# Protein levels in Escherichia coli wild type, rpoB H526Y rifampicin-resistant and relA spoT mutant cultures

Whole-cell proteomes were compared across wild-type Escherichia coli, a strain carrying the clinically common rifampicin-resistance mutation H526Y in rpoB (the RNA polymerase beta subunit), and a relA spoT double mutant, all grown to mid-log phase. Mutations in the rifampicin-binding pocket alter how RNA polymerase initiates, elongates and terminates transcription, which imposes a fitness cost. RelA and SpoT synthesise the alarmone ppGpp, which binds RNA polymerase to reprogram transcription during nutrient stress, so the double mutant cannot make it. The rpoB H526Y polymerase is reported to respond poorly to ppGpp.

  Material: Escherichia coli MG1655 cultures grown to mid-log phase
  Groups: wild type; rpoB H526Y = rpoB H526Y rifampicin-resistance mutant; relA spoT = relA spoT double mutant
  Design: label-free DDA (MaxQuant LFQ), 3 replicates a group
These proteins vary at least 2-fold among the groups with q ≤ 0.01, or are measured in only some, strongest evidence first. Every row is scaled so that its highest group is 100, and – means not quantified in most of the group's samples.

  gadB/gadA Glutamate decarboxylase beta  wild type = 100, rpoB H526Y = 3, relA spoT = 8
  trmH tRNA (guanosine(18)-2'-O)-methyltransferase  wild type = 6, rpoB H526Y = 3, relA spoT = 100
  gadC Glutamate/gamma-aminobutyrate antiporter  wild type = 100, rpoB H526Y = 1, relA spoT = 4
  sstT Serine/threonine transporter SstT  wild type = 2, rpoB H526Y = 4, relA spoT = 100
  narG Respiratory nitrate reductase 1 alpha chain  wild type = 2, rpoB H526Y = 45, relA spoT = 100
  sodC Superoxide dismutase [Cu-Zn]  wild type = 72, rpoB H526Y = 100, relA spoT = 2
  narH Respiratory nitrate reductase 1 beta chain  wild type = 5, rpoB H526Y = 72, relA spoT = 100
  hdeB Acid stress chaperone HdeB  wild type = 100, rpoB H526Y = 4, relA spoT = 10
  puuC NADP/NAD-dependent aldehyde dehydrogenase PuuC  wild type = 3, rpoB H526Y = 100, relA spoT = –
  livJ Leu/Ile/Val-binding protein  wild type = 2, rpoB H526Y = 4, relA spoT = 100
  ansB L-asparaginase 2  wild type = 2, rpoB H526Y = 16, relA spoT = 100
  yedP Mannosyl-3-phosphoglycerate phosphatase  wild type = 55, rpoB H526Y = 100, relA spoT = 4
  yniA Probable ketoamine kinase YniA  wild type = 37, rpoB H526Y = 100, relA spoT = 5
  hisH Imidazole glycerol phosphate synthase subunit HisH  wild type = 71, rpoB H526Y = 100, relA spoT = 7
  livK Leucine-specific-binding protein  wild type = 7, rpoB H526Y = 8, relA spoT = 100
  ydfZ Putative selenoprotein YdfZ  wild type = 13, rpoB H526Y = 6, relA spoT = 100
  oppA Periplasmic oligopeptide-binding protein OppA  wild type = 15, rpoB H526Y = 15, relA spoT = 100
  dppA Dipeptide-binding protein  wild type = 17, rpoB H526Y = 41, relA spoT = 100
  ytfQ Galactofuranose-binding protein YtfQ  wild type = 29, rpoB H526Y = 100, relA spoT = 11
  lsrF 3-hydroxy-5-phosphonooxypentane-2,4-dione thiolase  wild type = 34, rpoB H526Y = 100, relA spoT = 8
  hdeA Acid stress chaperone HdeA  wild type = 100, rpoB H526Y = 10, relA spoT = 24
  ompF Outer membrane porin F  wild type = 33, rpoB H526Y = 100, relA spoT = 17
  thrP Threonine/serine transporter ThrP  wild type = 13, rpoB H526Y = 12, relA spoT = 100
  ilvA L-threonine dehydratase biosynthetic IlvA  wild type = 10, rpoB H526Y = 100, relA spoT = 98
  oppF Oligopeptide transport ATP-binding protein OppF  wild type = 26, rpoB H526Y = 22, relA spoT = 100
  dppD Dipeptide transport ATP-binding protein DppD  wild type = 9, rpoB H526Y = 30, relA spoT = 100
  yfdI Uncharacterized protein YfdI  wild type = 100, rpoB H526Y = 12, relA spoT = 81
  cysH Phosphoadenosine 5'-phosphosulfate reductase  wild type = 7, rpoB H526Y = 22, relA spoT = 100
  cycA D-serine/D-alanine/glycine transporter  wild type = 11, rpoB H526Y = 20, relA spoT = 100
  wrbA NAD(P)H dehydrogenase (quinone)  wild type = 78, rpoB H526Y = 100, relA spoT = 24
  yeaG Serine/threonine kinase YeaG  wild type = 63, rpoB H526Y = 100, relA spoT = 19
  aceA Isocitrate lyase  wild type = 90, rpoB H526Y = 100, relA spoT = 27
  rnk Regulator of nucleoside diphosphate kinase  wild type = 15, rpoB H526Y = 100, relA spoT = 23
  aldB Aldehyde dehydrogenase B  wild type = 44, rpoB H526Y = 100, relA spoT = 10
  aroD 3-dehydroquinate dehydratase  wild type = 46, rpoB H526Y = 100, relA spoT = 17
  carB Carbamoyl phosphate synthase large chain  wild type = 90, rpoB H526Y = 27, relA spoT = 100
  gcvH Glycine cleavage system H protein  wild type = 100, rpoB H526Y = 55, relA spoT = 11
  gcvT Aminomethyltransferase  wild type = 100, rpoB H526Y = 86, relA spoT = 17
  carA Carbamoyl phosphate synthase small chain  wild type = 80, rpoB H526Y = 23, relA spoT = 100
  oppB Oligopeptide transport system permease protein OppB  wild type = 26, rpoB H526Y = 26, relA spoT = 100
  glsA1 Glutaminase 1  wild type = 100, rpoB H526Y = 9, relA spoT = 23
  oppC Oligopeptide transport system permease protein OppC  wild type = 22, rpoB H526Y = 23, relA spoT = 100
  yeaD Putative glucose-6-phosphate 1-epimerase  wild type = 30, rpoB H526Y = 100, relA spoT = 29
  agp Glucose-1-phosphatase  wild type = 63, rpoB H526Y = 100, relA spoT = 21
  asnA Aspartate--ammonia ligase  wild type = 93, rpoB H526Y = 100, relA spoT = 29
  gdhA NADP-specific glutamate dehydrogenase  wild type = 21, rpoB H526Y = 41, relA spoT = 100
  yahK Aldehyde reductase YahK  wild type = 100, rpoB H526Y = 82, relA spoT = 27
  gltK Glutamate/aspartate import permease protein GltK  wild type = 21, rpoB H526Y = 14, relA spoT = 100
  thrB Homoserine kinase  wild type = 100, rpoB H526Y = 89, relA spoT = 15
  aldA Lactaldehyde dehydrogenase  wild type = 38, rpoB H526Y = 100, relA spoT = 24
  yghJ Putative lipoprotein AcfD homolog  wild type = 69, rpoB H526Y = 29, relA spoT = 100
  thrC Threonine synthase  wild type = 77, rpoB H526Y = 100, relA spoT = 31
  oppD Oligopeptide transport ATP-binding protein OppD  wild type = 45, rpoB H526Y = 29, relA spoT = 100
  osmC Peroxiredoxin OsmC  wild type = 61, rpoB H526Y = 100, relA spoT = 27
  ynaI Low conductance mechanosensitive channel YnaI  wild type = 40, rpoB H526Y = 14, relA spoT = 100
  ydcL Uncharacterized lipoprotein YdcL  wild type = 51, rpoB H526Y = 100, relA spoT = 30
  ygiW Protein YgiW  wild type = 100, rpoB H526Y = 72, relA spoT = 14
  lsrB Autoinducer 2-binding protein LsrB  wild type = 28, rpoB H526Y = 100, relA spoT = –
  trpB Tryptophan synthase beta chain  wild type = 77, rpoB H526Y = 100, relA spoT = 19
  fadB Fatty acid oxidation complex subunit alpha  wild type = 30, rpoB H526Y = 58, relA spoT = 100
  ptsP Phosphoenolpyruvate-dependent phosphotransferase system  wild type = 100, rpoB H526Y = 29, relA spoT = 85
  ymgD Uncharacterized protein YmgD  wild type = 21, rpoB H526Y = 100, relA spoT = 53
  hchA Protein/nucleic acid deglycase 1  wild type = 76, rpoB H526Y = 100, relA spoT = 33
  flu Antigen 43  wild type = 77, rpoB H526Y = 100, relA spoT = 24
  dppF Dipeptide transport ATP-binding protein DppF  wild type = –, rpoB H526Y = 25, relA spoT = 100
  yahO Uncharacterized protein YahO  wild type = 85, rpoB H526Y = 100, relA spoT = 26
  rbfA 30S ribosome-binding factor  wild type = 30, rpoB H526Y = 100, relA spoT = 38
  yghA Uncharacterized oxidoreductase YghA  wild type = 48, rpoB H526Y = 100, relA spoT = 23
  glf UDP-galactopyranose mutase  wild type = 91, rpoB H526Y = 39, relA spoT = 100
  nusA Transcription termination/antitermination protein NusA  wild type = 39, rpoB H526Y = 100, relA spoT = 48
  grxB Glutaredoxin 2  wild type = 42, rpoB H526Y = 100, relA spoT = 35
  mutT 8-oxo-dGTP diphosphatase  wild type = 24, rpoB H526Y = 100, relA spoT = 36
  epmA Elongation factor P--(R)-beta-lysine ligase  wild type = 77, rpoB H526Y = 37, relA spoT = 100
  thrA Bifunctional aspartokinase/homoserine dehydrogenase 1  wild type = 84, rpoB H526Y = 100, relA spoT = 36
  folP Dihydropteroate synthase  wild type = 35, rpoB H526Y = 100, relA spoT = 50
  yhhA Uncharacterized protein YhhA  wild type = 100, rpoB H526Y = 69, relA spoT = 23
  hisC Histidinol-phosphate aminotransferase  wild type = 88, rpoB H526Y = 100, relA spoT = 24
  truB tRNA pseudouridine synthase B  wild type = 46, rpoB H526Y = 100, relA spoT = 40
  obgE GTPase ObgE/CgtA  wild type = 40, rpoB H526Y = 100, relA spoT = 44
  pyrI Aspartate carbamoyltransferase regulatory chain  wild type = 91, rpoB H526Y = 36, relA spoT = 100
  nusG Transcription termination/antitermination protein NusG  wild type = 39, rpoB H526Y = 100, relA spoT = 43
  ygdI Uncharacterized lipoprotein YgdI  wild type = 34, rpoB H526Y = 100, relA spoT = 28
  ybeL Uncharacterized protein YbeL  wild type = 88, rpoB H526Y = 100, relA spoT = 38
  ilvE Branched-chain-amino-acid aminotransferase  wild type = 26, rpoB H526Y = 52, relA spoT = 100
  fhuA Ferrichrome outer membrane transporter/phage receptor  wild type = 69, rpoB H526Y = 100, relA spoT = 43
  ilvC Ketol-acid reductoisomerase (NADP(+))  wild type = –, rpoB H526Y = 26, relA spoT = 100
  proX Glycine betaine/proline betaine-binding periplasmic protein  wild type = 100, rpoB H526Y = 78, relA spoT = 40
  gltA Citrate synthase  wild type = 45, rpoB H526Y = 100, relA spoT = 44
  dxr 1-deoxy-D-xylulose 5-phosphate reductoisomerase  wild type = 39, rpoB H526Y = 100, relA spoT = 39
  chiA Probable bifunctional chitinase/lysozyme  wild type = 45, rpoB H526Y = 100, relA spoT = 27
  dkgA Methylglyoxal reductase DkgA  wild type = 100, rpoB H526Y = 66, relA spoT = 36
  rfbA Glucose-1-phosphate thymidylyltransferase 1  wild type = 100, rpoB H526Y = 42, relA spoT = 93
  hisB Histidine biosynthesis bifunctional protein HisB  wild type = 73, rpoB H526Y = 100, relA spoT = 34
  gltI Glutamate/aspartate import solute-binding protein  wild type = 48, rpoB H526Y = 39, relA spoT = 100
  modA Molybdate-binding protein ModA  wild type = 51, rpoB H526Y = 100, relA spoT = 39
  pstS Phosphate-binding protein PstS  wild type = 45, rpoB H526Y = 53, relA spoT = 100
  rfbX Putative O-antigen transporter  wild type = 84, rpoB H526Y = 30, relA spoT = 100
  fumC Fumarate hydratase class II  wild type = 45, rpoB H526Y = 100, relA spoT = 35
  rfbC dTDP-4-dehydrorhamnose 3,5-epimerase  wild type = 100, rpoB H526Y = 37, relA spoT = 81
  sucD Succinate--CoA ligase [ADP-forming] subunit alpha  wild type = 46, rpoB H526Y = 52, relA spoT = 100
  acnA Aconitate hydratase A  wild type = 99, rpoB H526Y = 100, relA spoT = 44
  gcvP Glycine dehydrogenase (decarboxylating)  wild type = 100, rpoB H526Y = 86, relA spoT = 42
  gltB Glutamate synthase [NADPH] large chain  wild type = 100, rpoB H526Y = 75, relA spoT = 36
  yjbJ UPF0337 protein YjbJ  wild type = 100, rpoB H526Y = 86, relA spoT = 38
  aspA Aspartate ammonia-lyase  wild type = 33, rpoB H526Y = 55, relA spoT = 100
  sucC Succinate--CoA ligase [ADP-forming] subunit beta  wild type = 48, rpoB H526Y = 54, relA spoT = 100
  sucA 2-oxoglutarate dehydrogenase E1 component  wild type = 49, rpoB H526Y = 49, relA spoT = 100
  msrA Peptide methionine sulfoxide reductase MsrA  wild type = 67, rpoB H526Y = 100, relA spoT = 33
  yfdH Prophage bactoprenol glucosyl transferase homolog  wild type = 82, rpoB H526Y = 32, relA spoT = 100
  purU Formyltetrahydrofolate deformylase  wild type = 42, rpoB H526Y = 56, relA spoT = 100
  pyrB Aspartate carbamoyltransferase catalytic subunit  wild type = 95, rpoB H526Y = 45, relA spoT = 100
  speB Agmatinase  wild type = 47, rpoB H526Y = 100, relA spoT = 40
  wbbI Beta-1,6-galactofuranosyltransferase WbbI  wild type = 98, rpoB H526Y = 46, relA spoT = 100
  yrdA Protein YrdA  wild type = 72, rpoB H526Y = 100, relA spoT = 32
  wbbL Rhamnosyltransferase WbbL  wild type = 92, rpoB H526Y = 34, relA spoT = 100
  degP Periplasmic serine endoprotease DegP  wild type = 55, rpoB H526Y = 47, relA spoT = 100
  cysM Cysteine synthase B  wild type = 47, rpoB H526Y = 100, relA spoT = 40
  infB Translation initiation factor IF-2  wild type = 46, rpoB H526Y = 100, relA spoT = 50
  folC Dihydrofolate synthase/folylpolyglutamate synthase  wild type = 48, rpoB H526Y = 100, relA spoT = 50
  yfbU UPF0304 protein YfbU  wild type = 63, rpoB H526Y = 100, relA spoT = 43
  dauA C4-dicarboxylic acid transporter DauA  wild type = 33, rpoB H526Y = 100, relA spoT = 61
  ybjP Uncharacterized lipoprotein YbjP  wild type = 100, rpoB H526Y = 89, relA spoT = 34
  hdhA 7alpha-hydroxysteroid dehydrogenase  wild type = 57, rpoB H526Y = 100, relA spoT = 44
  kbp Potassium binding protein Kbp  wild type = 89, rpoB H526Y = 100, relA spoT = 44
  dadX Alanine racemase, catabolic  wild type = 55, rpoB H526Y = 100, relA spoT = 36
  pyrE Orotate phosphoribosyltransferase  wild type = 45, rpoB H526Y = 100, relA spoT = 46
  yfaY NMN amidohydrolase-like protein YfaY  wild type = 84, rpoB H526Y = 100, relA spoT = 45
  fecB Fe(3+) dicitrate-binding periplasmic protein FecB  wild type = 99, rpoB H526Y = 48, relA spoT = 100
  wbbK Putative glycosyltransferase WbbK  wild type = 100, rpoB H526Y = 43, relA spoT = 91
  fadD Long-chain-fatty-acid--CoA ligase  wild type = 45, rpoB H526Y = 100, relA spoT = 47
  osmY Osmotically-inducible protein Y  wild type = 88, rpoB H526Y = 100, relA spoT = 40
  hxpA Hexitol phosphatase A  wild type = 82, rpoB H526Y = 100, relA spoT = 40
  ompT Protease 7  wild type = 100, rpoB H526Y = 86, relA spoT = 45
  gabT 4-aminobutyrate aminotransferase GabT  wild type = 62, rpoB H526Y = 100, relA spoT = 44
  ygjP UTP pyrophosphatase  wild type = 100, rpoB H526Y = 40, relA spoT = 40
  argT Lysine/arginine/ornithine-binding periplasmic protein  wild type = 46, rpoB H526Y = 100, relA spoT = 79
  sdhA Succinate dehydrogenase flavoprotein subunit  wild type = 49, rpoB H526Y = 66, relA spoT = 100
  gstB Glutathione S-transferase GstB  wild type = 76, rpoB H526Y = 100, relA spoT = 42
  alaA Glutamate-pyruvate aminotransferase AlaA  wild type = 100, rpoB H526Y = 86, relA spoT = 42
  rimP Ribosome maturation factor RimP  wild type = 50, rpoB H526Y = 100, relA spoT = 42
  rpoD RNA polymerase sigma factor RpoD  wild type = 48, rpoB H526Y = 100, relA spoT = 52
  ugpB sn-glycerol-3-phosphate-binding periplasmic protein UgpB  wild type = 68, rpoB H526Y = 100, relA spoT = 45
  mltG Endolytic murein transglycosylase  wild type = 44, rpoB H526Y = 100, relA spoT = 43
  panB 3-methyl-2-oxobutanoate hydroxymethyltransferase  wild type = 44, rpoB H526Y = 59, relA spoT = 100
  ybgI GTP cyclohydrolase 1 type 2 homolog  wild type = 90, rpoB H526Y = 100, relA spoT = 45
  uspA Universal stress protein A  wild type = 67, rpoB H526Y = 100, relA spoT = 44
  mnmE tRNA modification GTPase MnmE  wild type = 54, rpoB H526Y = 100, relA spoT = 49
  aceB Malate synthase A  wild type = 100, rpoB H526Y = 95, relA spoT = 47
  frdA Fumarate reductase flavoprotein subunit  wild type = 48, rpoB H526Y = 47, relA spoT = 100
  talA Transaldolase A  wild type = 100, rpoB H526Y = 78, relA spoT = 49
  waaS Lipopolysaccharide core biosynthesis protein WaaS  wild type = 85, rpoB H526Y = 49, relA spoT = 100
  aroA 3-phosphoshikimate 1-carboxyvinyltransferase  wild type = 74, rpoB H526Y = 100, relA spoT = 50

The acid-resistance proteins GadA/B, GadC, HdeA and HdeB are highest in wild type and much lower in both mutants; this system depends on the stationary-phase sigma factor RpoS, whose induction needs ppGpp. The relA spoT strain has the highest levels of periplasmic binding proteins and transporters for branched-chain amino acids, oligopeptides and dipeptides (LivJ, LivK, OppA, DppA), and of the nitrate reductase subunits NarG and NarH. TrmH is encoded just downstream of spoT in the same operon, so its strong rise in the double mutant probably comes from the deletion construct rather than from a regulatory effect.